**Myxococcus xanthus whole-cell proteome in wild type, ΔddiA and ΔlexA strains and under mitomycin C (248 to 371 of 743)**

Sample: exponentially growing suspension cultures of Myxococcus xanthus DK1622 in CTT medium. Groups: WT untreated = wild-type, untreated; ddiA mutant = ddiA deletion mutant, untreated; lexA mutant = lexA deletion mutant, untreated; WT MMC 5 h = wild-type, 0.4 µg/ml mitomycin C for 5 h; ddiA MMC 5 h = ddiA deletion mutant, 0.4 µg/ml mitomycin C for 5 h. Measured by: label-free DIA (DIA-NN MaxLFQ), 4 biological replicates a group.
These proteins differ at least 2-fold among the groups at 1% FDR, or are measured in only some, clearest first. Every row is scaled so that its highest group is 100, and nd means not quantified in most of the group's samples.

Prepilin-type N-terminal cleavage/methylation domain protein (MXAN_1369) [Q1DCJ7]: WT untreated = 100, ddiA mutant = 95, lexA mutant = 20, WT MMC 5 h = 91, ddiA MMC 5 h = 60; Endonuclease III (nth) [Q1D7M2]: WT untreated = 39, ddiA mutant = 52, lexA mutant = 82, WT MMC 5 h = 63, ddiA MMC 5 h = 100; Conserved domain protein (MXAN_5133) [Q1D236]: WT untreated = nd, ddiA mutant = 19, lexA mutant = 31, WT MMC 5 h = 66, ddiA MMC 5 h = 100; Putative lipoprotein (MXAN_2188) [Q1DAB2]: WT untreated = 91, ddiA mutant = 93, lexA mutant = 37, WT MMC 5 h = 100, ddiA MMC 5 h = 87; Uncharacterized protein (MXAN_3953) [Q1D5E0]: WT untreated = 100, ddiA mutant = 94, lexA mutant = 37, WT MMC 5 h = 97, ddiA MMC 5 h = 96; TIGR02265 family protein (MXAN_4577) [Q1D3M8]: WT untreated = 40, ddiA mutant = 47, lexA mutant = 100, WT MMC 5 h = 72, ddiA MMC 5 h = 87; Putative 5'-nucleotidase (MXAN_2236) [Q1DA66]: WT untreated = 78, ddiA mutant = 64, lexA mutant = 28, WT MMC 5 h = 100, ddiA MMC 5 h = 80; Metallo-beta-lactamase domain-containing protein (MXAN_5174) [Q1D1Z6]: WT untreated = 100, ddiA mutant = 93, lexA mutant = 39, WT MMC 5 h = 91, ddiA MMC 5 h = 89; Uncharacterized protein (MXAN_7389) [Q1CVS7]: WT untreated = 80, ddiA mutant = 21, lexA mutant = 34, WT MMC 5 h = 100, ddiA MMC 5 h = 43; TonB-dependent receptor (MXAN_4746) [Q1D365]: WT untreated = 66, ddiA mutant = 86, lexA mutant = 35, WT MMC 5 h = 71, ddiA MMC 5 h = 100; Putative serine/threonine protein kinase (MXAN_5886) [Q1D000]: WT untreated = 96, ddiA mutant = 100, lexA mutant = 37, WT MMC 5 h = 71, ddiA MMC 5 h = 79; Ser/Thr protein phosphatase family protein (MXAN_0149) [Q1DFZ1]: WT untreated = 100, ddiA mutant = 94, lexA mutant = 18, WT MMC 5 h = 51, ddiA MMC 5 h = 71.
Uncharacterized protein (MXAN_6116) [Q1CZC2]: WT untreated = 81, ddiA mutant = 64, lexA mutant = 25, WT MMC 5 h = 98, ddiA MMC 5 h = 100; Serine/threonine protein kinase (MXAN_3955) [Q1D5D8]: WT untreated = 95, ddiA mutant = 100, lexA mutant = 46, WT MMC 5 h = 80, ddiA MMC 5 h = 90; DNA ligase, ATP-dependent (MXAN_0615) [Q1DEP0]: WT untreated = 36, ddiA mutant = 49, lexA mutant = 38, WT MMC 5 h = 54, ddiA MMC 5 h = 100; von Willebrand factor type A domain protein (MXAN_3574) [Q1D6F9]: WT untreated = 55, ddiA mutant = 63, lexA mutant = 34, WT MMC 5 h = 67, ddiA MMC 5 h = 100; Type 4 pilus biogenesis operon protein (MXAN_0361) [Q1DFD8]: WT untreated = 91, ddiA mutant = 69, lexA mutant = 29, WT MMC 5 h = 100, ddiA MMC 5 h = 89; Amidase family protein (MXAN_2852) [Q1D8G0]: WT untreated = 88, ddiA mutant = 98, lexA mutant = 44, WT MMC 5 h = 84, ddiA MMC 5 h = 100; Single-stranded DNA-binding protein (ssb) [Q1DDE2]: WT untreated = 49, ddiA mutant = 43, lexA mutant = 58, WT MMC 5 h = 85, ddiA MMC 5 h = 100; Polyketide synthase type I (MXAN_4529) [Q1D3S6]: WT untreated = 97, ddiA mutant = 100, lexA mutant = 38, WT MMC 5 h = 87, ddiA MMC 5 h = 84; Prepilin-type N-terminal cleavage/methylation domain protein (MXAN_1367) [Q1DCJ9]: WT untreated = 93, ddiA mutant = 100, lexA mutant = 21, WT MMC 5 h = 87, ddiA MMC 5 h = 54; FAD-binding domain-containing protein (MXAN_0689) [Q1DEG6]: WT untreated = 19, ddiA mutant = 29, lexA mutant = 45, WT MMC 5 h = 85, ddiA MMC 5 h = 100; Uridine kinase (udk) [Q1D4T9]: WT untreated = 45, ddiA mutant = 98, lexA mutant = 100, WT MMC 5 h = 33, ddiA MMC 5 h = 66; Oxidoreductase, short-chain dehydrogenase/reductase family (MXAN_1977) [Q1DAW1]: WT untreated = 47, ddiA mutant = 69, lexA mutant = 100, WT MMC 5 h = 38, ddiA MMC 5 h = 66.
Uncharacterized protein (MXAN_4397) [Q1D453]: WT untreated = 47, ddiA mutant = 37, lexA mutant = 61, WT MMC 5 h = 78, ddiA MMC 5 h = 100; Lipoprotein (MXAN_6381) [Q1CYL8]: WT untreated = 52, ddiA mutant = 39, lexA mutant = 100, WT MMC 5 h = 66, ddiA MMC 5 h = 46; DNA ligase (ligA) [Q1D0P7]: WT untreated = 49, ddiA mutant = 65, lexA mutant = 47, WT MMC 5 h = 61, ddiA MMC 5 h = 100; Lipoprotein (MXAN_4183) [Q1D4R5]: WT untreated = 88, ddiA mutant = 100, lexA mutant = 30, WT MMC 5 h = 60, ddiA MMC 5 h = 57; Polyketide synthase type I (MXAN_4530) [Q1D3S5]: WT untreated = 100, ddiA mutant = 96, lexA mutant = 37, WT MMC 5 h = 94, ddiA MMC 5 h = 76; Response regulator CheY4 (cheY4) [Q1D8X2]: WT untreated = 91, ddiA mutant = 100, lexA mutant = 41, WT MMC 5 h = 77, ddiA MMC 5 h = 88; 6,7-dimethyl-8-ribityllumazine synthase (ribH) [Q1D349]: WT untreated = 51, ddiA mutant = 69, lexA mutant = 100, WT MMC 5 h = 47, ddiA MMC 5 h = 66; ABC transporter, ATP-binding protein (MXAN_2430) [Q1D9M3]: WT untreated = 50, ddiA mutant = 46, lexA mutant = 59, WT MMC 5 h = 81, ddiA MMC 5 h = 100; GMC oxidoreductase (MXAN_3925) [Q1D5G8]: WT untreated = 78, ddiA mutant = 100, lexA mutant = 33, WT MMC 5 h = 63, ddiA MMC 5 h = 80; Putative lipoprotein (MXAN_5848) [Q1D038]: WT untreated = 79, ddiA mutant = 100, lexA mutant = 20, WT MMC 5 h = 90, ddiA MMC 5 h = 92; Efflux transporter, HAE1 family, outer membrane efflux protein (MXAN_5030) [Q1D2D8]: WT untreated = 68, ddiA mutant = 43, lexA mutant = 100, WT MMC 5 h = 70, ddiA MMC 5 h = 49; Non-ribosomal peptide synthase (MXAN_4596) [Q1D3K9]: WT untreated = 89, ddiA mutant = 100, lexA mutant = 43, WT MMC 5 h = 83, ddiA MMC 5 h = 91.
CENP-V/GFA domain-containing protein (MXAN_5524) [Q1D106]: WT untreated = 75, ddiA mutant = 100, lexA mutant = 35, WT MMC 5 h = 57, ddiA MMC 5 h = 77; ABC3 transporter permease C-terminal domain-containing protein (MXAN_2428) [Q1D9M5]: WT untreated = 53, ddiA mutant = 46, lexA mutant = 63, WT MMC 5 h = 89, ddiA MMC 5 h = 100; Regulatory protein RecX (recX) [Q8VQX6]: WT untreated = nd, ddiA mutant = 20, lexA mutant = 28, WT MMC 5 h = 19, ddiA MMC 5 h = 100; Uncharacterized protein (MXAN_6254) [Q1CYZ0]: WT untreated = 48, ddiA mutant = 25, lexA mutant = 100, WT MMC 5 h = 48, ddiA MMC 5 h = 29; F5/8 type C domain protein (MXAN_4914) [Q1D2Q3]: WT untreated = 100, ddiA mutant = 62, lexA mutant = 28, WT MMC 5 h = 98, ddiA MMC 5 h = 50; Uncharacterized protein (MXAN_5046) [Q1D2C2]: WT untreated = 44, ddiA mutant = 36, lexA mutant = 100, WT MMC 5 h = 48, ddiA MMC 5 h = 33; Sigma-54 dependent transcriptional regulator, Fis family (MXAN_3095) [Q1D7S5]: WT untreated = 65, ddiA mutant = 89, lexA mutant = 43, WT MMC 5 h = 71, ddiA MMC 5 h = 100; Metal dependent amidohydrolase (MXAN_0886) [Q1DDX6]: WT untreated = 44, ddiA mutant = 30, lexA mutant = 61, WT MMC 5 h = 42, ddiA MMC 5 h = 100; Chromosome-partitioning protein ParB (parB) [Q1CVJ4]: WT untreated = 47, ddiA mutant = 77, lexA mutant = 100, WT MMC 5 h = 32, ddiA MMC 5 h = 51; Peptidase, M24 (Methionyl aminopeptidase 1) family (MXAN_0764) [Q1DE93]: WT untreated = 62, ddiA mutant = 47, lexA mutant = 100, WT MMC 5 h = 68, ddiA MMC 5 h = 48; Putative antibiotic biosynthesis protein (MXAN_3488) [Q1D6P0]: WT untreated = 100, ddiA mutant = 85, lexA mutant = 44, WT MMC 5 h = 97, ddiA MMC 5 h = 84; Protein methyltransferase FrzF (frzF) [Q1D4W0]: WT untreated = 100, ddiA mutant = 100, lexA mutant = 44, WT MMC 5 h = 91, ddiA MMC 5 h = 90.
Carbamoyltransferase family protein (MXAN_1288) [Q1DCS8]: WT untreated = 81, ddiA mutant = 73, lexA mutant = 38, WT MMC 5 h = 100, ddiA MMC 5 h = 96; Pseudouridine synthase (MXAN_2548) [Q1D9A6]: WT untreated = 49, ddiA mutant = 42, lexA mutant = 100, WT MMC 5 h = 52, ddiA MMC 5 h = 51; Putative lipoprotein (MXAN_4747) [Q1D364]: WT untreated = 67, ddiA mutant = 93, lexA mutant = 36, WT MMC 5 h = 76, ddiA MMC 5 h = 100; Response regulator (MXAN_6046) [Q1CZJ2]: WT untreated = 82, ddiA mutant = 100, lexA mutant = 37, WT MMC 5 h = 58, ddiA MMC 5 h = 63; ABC transporter, permease protein (MXAN_2429) [Q1D9M4]: WT untreated = 55, ddiA mutant = 48, lexA mutant = 60, WT MMC 5 h = 90, ddiA MMC 5 h = 100; Cold-shock protein CspB (cspB) [Q1D1L2]: WT untreated = 63, ddiA mutant = 100, lexA mutant = 28, WT MMC 5 h = 51, ddiA MMC 5 h = 41; Glutathione peroxidase (MXAN_7090) [Q1CWM0]: WT untreated = 78, ddiA mutant = 100, lexA mutant = 45, WT MMC 5 h = 72, ddiA MMC 5 h = 85; Uncharacterized protein (MXAN_2406) [Q1D9P7]: WT untreated = 44, ddiA mutant = 25, lexA mutant = 100, WT MMC 5 h = 70, ddiA MMC 5 h = 49; Tetratricopeptide repeat protein (MXAN_7338) [Q1CVX2]: WT untreated = 97, ddiA mutant = 100, lexA mutant = 38, WT MMC 5 h = 68, ddiA MMC 5 h = 70; DUSAM domain-containing protein (MXAN_1118) [Q1DD95]: WT untreated = 75, ddiA mutant = 100, lexA mutant = 40, WT MMC 5 h = 61, ddiA MMC 5 h = 75; SH3b domain-containing protein (MXAN_0638) [Q1DEL7]: WT untreated = 43, ddiA mutant = 32, lexA mutant = 100, WT MMC 5 h = 35, ddiA MMC 5 h = 28; Putative long-chain-fatty-acid--CoA ligase (MXAN_2959) [Q1D855]: WT untreated = 59, ddiA mutant = 79, lexA mutant = 44, WT MMC 5 h = 67, ddiA MMC 5 h = 100.
Cytochrome d ubiquinol oxidase, subunit I (cydA) [Q1CX46]: WT untreated = 54, ddiA mutant = 34, lexA mutant = 100, WT MMC 5 h = 57, ddiA MMC 5 h = 40; Oxidoreductase, short chain dehydrogenase/reductase family (MXAN_0817) [Q1DE43]: WT untreated = 53, ddiA mutant = 100, lexA mutant = 100, WT MMC 5 h = 46, ddiA MMC 5 h = 92; Matrix-associated zinc metalloprotease FibA (fibA) [Q1CZD2]: WT untreated = 54, ddiA mutant = 26, lexA mutant = 58, WT MMC 5 h = 100, ddiA MMC 5 h = 32; Glyoxalase family protein (MXAN_0496) [Q1DF07]: WT untreated = 27, ddiA mutant = 15, lexA mutant = nd, WT MMC 5 h = 81, ddiA MMC 5 h = 100; Beta-hydroxylase, aspartyl/asparaginyl family (MXAN_4419) [Q1D433]: WT untreated = 76, ddiA mutant = 100, lexA mutant = 30, WT MMC 5 h = 65, ddiA MMC 5 h = 89; N-acetylmuramoyl-L-alanine amidase, family 2 (MXAN_0987) [Q1DDM5]: WT untreated = 100, ddiA mutant = 84, lexA mutant = 37, WT MMC 5 h = 79, ddiA MMC 5 h = 60; Uncharacterized protein (MXAN_1365) [Q1DCK1]: WT untreated = 96, ddiA mutant = 100, lexA mutant = 45, WT MMC 5 h = 99, ddiA MMC 5 h = 95; Peptidase, S1A (Chymotrypsin) subfamily (MXAN_1650) [Q1DBS1]: WT untreated = 61, ddiA mutant = 47, lexA mutant = 22, WT MMC 5 h = 90, ddiA MMC 5 h = 100; DNA topoisomerase (ATP-hydrolyzing) (MXAN_2485) [Q1D9G9]: WT untreated = 46, ddiA mutant = 46, lexA mutant = 100, WT MMC 5 h = 82, ddiA MMC 5 h = 99; Penicillin-binding protein transpeptidase domain protein (MXAN_3210) [Q1D7G2]: WT untreated = 66, ddiA mutant = 100, lexA mutant = 51, WT MMC 5 h = 64, ddiA MMC 5 h = 29; VWFA domain-containing protein (MXAN_1508) [Q1DC63]: WT untreated = 28, ddiA mutant = nd, lexA mutant = 100, WT MMC 5 h = 38, ddiA MMC 5 h = 72; Ser/Thr protein phosphatase family protein (MXAN_2613) [Q1D941]: WT untreated = 66, ddiA mutant = 100, lexA mutant = 32, WT MMC 5 h = 56, ddiA MMC 5 h = 61.
Lipoprotein (MXAN_6180) [Q1CZ62]: WT untreated = 54, ddiA mutant = 34, lexA mutant = 43, WT MMC 5 h = 100, ddiA MMC 5 h = 85; DUF6484 domain-containing protein (MXAN_2094) [Q1DAK1]: WT untreated = 74, ddiA mutant = 100, lexA mutant = 29, WT MMC 5 h = 66, ddiA MMC 5 h = 71; Tat (Twin-arginine translocation) pathway signal sequence domain protein (MXAN_5487) [Q1D143]: WT untreated = 92, ddiA mutant = 100, lexA mutant = 44, WT MMC 5 h = 90, ddiA MMC 5 h = 74; Sigma-54 dependent transcriptional regulator, Fis family (MXAN_5048) [Q1D2C0]: WT untreated = 91, ddiA mutant = 100, lexA mutant = 47, WT MMC 5 h = 77, ddiA MMC 5 h = 84; Triosephosphate isomerase (tpiA) [Q1D8I9]: WT untreated = 86, ddiA mutant = 98, lexA mutant = 47, WT MMC 5 h = 95, ddiA MMC 5 h = 100; Peptidase, M16 (Pitrilysin) family (MXAN_1624) [Q1DBU7]: WT untreated = 59, ddiA mutant = 45, lexA mutant = 100, WT MMC 5 h = 70, ddiA MMC 5 h = 54; Histidine-specific methyltransferase SAM-dependent domain-containing protein (MXAN_7473) [Q1CVJ7]: WT untreated = 80, ddiA mutant = 100, lexA mutant = 30, WT MMC 5 h = 66, ddiA MMC 5 h = 66; Fatty acid desaturase family protein (MXAN_1742) [Q1DBI1]: WT untreated = 100, ddiA mutant = 55, lexA mutant = nd, WT MMC 5 h = 38, ddiA MMC 5 h = 26; Putative ATP-dependent RNA helicase RhlE (MXAN_4081) [Q1D514]: WT untreated = 54, ddiA mutant = 52, lexA mutant = 100, WT MMC 5 h = 45, ddiA MMC 5 h = 48; Putative lipoprotein (MXAN_5380) [Q1D1E3]: WT untreated = 98, ddiA mutant = 100, lexA mutant = 39, WT MMC 5 h = 91, ddiA MMC 5 h = 73; STAS domain-containing protein (MXAN_0670) [Q1DEI5]: WT untreated = 66, ddiA mutant = 100, lexA mutant = 26, WT MMC 5 h = 54, ddiA MMC 5 h = 47; Amidohydrolase family protein (MXAN_0094) [Q1DG46]: WT untreated = 100, ddiA mutant = 77, lexA mutant = 46, WT MMC 5 h = 91, ddiA MMC 5 h = 76.
Peptidase, M19 family (MXAN_3638) [Q1D698]: WT untreated = 100, ddiA mutant = 91, lexA mutant = nd, WT MMC 5 h = 35, ddiA MMC 5 h = 25; LysM domain protein (MXAN_5478) [Q1D152]: WT untreated = 60, ddiA mutant = 55, lexA mutant = 38, WT MMC 5 h = 99, ddiA MMC 5 h = 100; Putative serine/threonine protein kinase (MXAN_6669) [Q1CXT7]: WT untreated = 73, ddiA mutant = 100, lexA mutant = 44, WT MMC 5 h = 59, ddiA MMC 5 h = 86; SsrA-binding protein (smpB) [Q1DAN7]: WT untreated = 78, ddiA mutant = 97, lexA mutant = 42, WT MMC 5 h = 69, ddiA MMC 5 h = 100; Chemotaxis coupling protein CheW (cheW) [Q1D8X5]: WT untreated = 85, ddiA mutant = 100, lexA mutant = 46, WT MMC 5 h = 75, ddiA MMC 5 h = 86; Cytochrome d ubiquinol oxidase, subunit II (cydB) [Q1CX47]: WT untreated = 55, ddiA mutant = 36, lexA mutant = 100, WT MMC 5 h = 61, ddiA MMC 5 h = 50; Tyrosine recombinase XerD (xerD) [Q1D5P7]: WT untreated = 96, ddiA mutant = 100, lexA mutant = 24, WT MMC 5 h = 40, ddiA MMC 5 h = 33; Uncharacterized protein (MXAN_5190) [Q1D1Y0]: WT untreated = 68, ddiA mutant = 73, lexA mutant = 21, WT MMC 5 h = 100, ddiA MMC 5 h = 62; M23 peptidase domain protein (MXAN_5348) [Q1D1H5]: WT untreated = 100, ddiA mutant = 85, lexA mutant = 41, WT MMC 5 h = 82, ddiA MMC 5 h = 57; von Willebrand factor type A domain protein (MXAN_2537) [Q1D9B7]: WT untreated = 82, ddiA mutant = 70, lexA mutant = 41, WT MMC 5 h = 100, ddiA MMC 5 h = 93; DNA-binding reponse regulator HsfA (hsfA) [Q1D1F9]: WT untreated = 94, ddiA mutant = 84, lexA mutant = 49, WT MMC 5 h = 89, ddiA MMC 5 h = 100; Type II DNA topoisomerase, B subunit (MXAN_2483) [Q1D9H0]: WT untreated = 44, ddiA mutant = 52, lexA mutant = 94, WT MMC 5 h = 71, ddiA MMC 5 h = 100.
Putative adenylate cyclase (MXAN_3956) [Q1D5D7]: WT untreated = 67, ddiA mutant = 100, lexA mutant = 43, WT MMC 5 h = 48, ddiA MMC 5 h = 75; Pantothenate kinase (coaA) [Q1D9X8]: WT untreated = 58, ddiA mutant = 47, lexA mutant = 100, WT MMC 5 h = 62, ddiA MMC 5 h = 54; tRNA-(MS[2]IO[6]A)-hydroxylase (miaE) [Q1DCV0]: WT untreated = 86, ddiA mutant = 100, lexA mutant = 49, WT MMC 5 h = 77, ddiA MMC 5 h = 84; Serine/threonine protein kinase (MXAN_7251) [Q1CW59]: WT untreated = 85, ddiA mutant = 100, lexA mutant = 41, WT MMC 5 h = 78, ddiA MMC 5 h = 92; DNA polymerase (MXAN_1620) [Q1DBV1]: WT untreated = 40, ddiA mutant = 39, lexA mutant = 41, WT MMC 5 h = 72, ddiA MMC 5 h = 100; Polyketide synthase (MXAN_4527) [Q1D3S8]: WT untreated = 91, ddiA mutant = 100, lexA mutant = 40, WT MMC 5 h = 77, ddiA MMC 5 h = 80; Uncharacterized protein (MXAN_1991) [Q1DAU7]: WT untreated = 100, ddiA mutant = 95, lexA mutant = 37, WT MMC 5 h = 97, ddiA MMC 5 h = 86; LysM domain protein (MXAN_0563) [Q1DEU1]: WT untreated = 93, ddiA mutant = 100, lexA mutant = 43, WT MMC 5 h = 70, ddiA MMC 5 h = 73; Serine/threonine protein kinase Pkn6 (pkn6) [Q1D9A4]: WT untreated = 69, ddiA mutant = 100, lexA mutant = 43, WT MMC 5 h = 57, ddiA MMC 5 h = 74; GAF domain/GGDEF domain protein (MXAN_3705) [Q1D632]: WT untreated = 100, ddiA mutant = 88, lexA mutant = 37, WT MMC 5 h = 52, ddiA MMC 5 h = 30; Cold-shock protein CspA (cspA) [Q1DBV4]: WT untreated = 66, ddiA mutant = 100, lexA mutant = 43, WT MMC 5 h = 44, ddiA MMC 5 h = 31; Oxidoreductase, short-chain dehydrogenase/reductase family (MXAN_0078) [Q1DG62]: WT untreated = 50, ddiA mutant = 84, lexA mutant = 100, WT MMC 5 h = 35, ddiA MMC 5 h = 51.
Activator of Hsp90 ATPase homologue 1/2-like C-terminal domain-containing protein (MXAN_7502) [Q1CVG8]: WT untreated = 53, ddiA mutant = 43, lexA mutant = 100, WT MMC 5 h = 64, ddiA MMC 5 h = 59; GTP cyclohydrolase-2 (ribA) [Q1D4N5]: WT untreated = 46, ddiA mutant = 100, lexA mutant = 46, WT MMC 5 h = 30, ddiA MMC 5 h = 52; Uncharacterized protein (MXAN_4893) [Q1D2S3]: WT untreated = 52, ddiA mutant = 51, lexA mutant = 23, WT MMC 5 h = 100, ddiA MMC 5 h = 56; Conserved domain protein (MXAN_2761) [Q1D8P5]: WT untreated = 54, ddiA mutant = 100, lexA mutant = 54, WT MMC 5 h = 34, ddiA MMC 5 h = 50; DUF2914 domain-containing protein (MXAN_0703) [Q1DEF2]: WT untreated = 60, ddiA mutant = 45, lexA mutant = 100, WT MMC 5 h = 69, ddiA MMC 5 h = 48; Uracil phosphoribosyltransferase (upp) [Q1DG16]: WT untreated = 84, ddiA mutant = 84, lexA mutant = 41, WT MMC 5 h = 100, ddiA MMC 5 h = 99; Patatin-like phospholipase family protein (MXAN_4295) [Q1D4F3]: WT untreated = 91, ddiA mutant = 94, lexA mutant = 42, WT MMC 5 h = 100, ddiA MMC 5 h = 87; Uncharacterized protein (MXAN_1410) [Q1DCF6]: WT untreated = 45, ddiA mutant = 100, lexA mutant = 33, WT MMC 5 h = 18, ddiA MMC 5 h = 45; UPF0313 protein MXAN_5510 (MXAN_5510) [Q1D120]: WT untreated = 82, ddiA mutant = 100, lexA mutant = 55, WT MMC 5 h = 44, ddiA MMC 5 h = 58; Muconolactone isomerase domain-containing protein (MXAN_3627) [Q1D6A9]: WT untreated = 100, ddiA mutant = 97, lexA mutant = 25, WT MMC 5 h = 76, ddiA MMC 5 h = 76; Cell-division initiation protein DivIVA (divIVA) [Q1D7Q8]: WT untreated = 76, ddiA mutant = 100, lexA mutant = 48, WT MMC 5 h = 40, ddiA MMC 5 h = 40; Aldehyde dehydrogenase family protein (MXAN_2326) [Q1D9X7]: WT untreated = 77, ddiA mutant = 100, lexA mutant = 36, WT MMC 5 h = 90, ddiA MMC 5 h = 95.
Ser/Thr protein phosphatase family protein (MXAN_6383) [Q1CYL6]: WT untreated = 70, ddiA mutant = 49, lexA mutant = 66, WT MMC 5 h = 100, ddiA MMC 5 h = 81; Uncharacterized protein (MXAN_4871) [Q1D2U4]: WT untreated = 38, ddiA mutant = 66, lexA mutant = 74, WT MMC 5 h = 42, ddiA MMC 5 h = 100; Uncharacterized protein (MXAN_2433) [Q1D9M0]: WT untreated = 65, ddiA mutant = 100, lexA mutant = 64, WT MMC 5 h = 37, ddiA MMC 5 h = 48; Small ribosomal subunit protein bS21 (rpsU) [Q1D1W9]: WT untreated = 55, ddiA mutant = 75, lexA mutant = 100, WT MMC 5 h = 48, ddiA MMC 5 h = 94.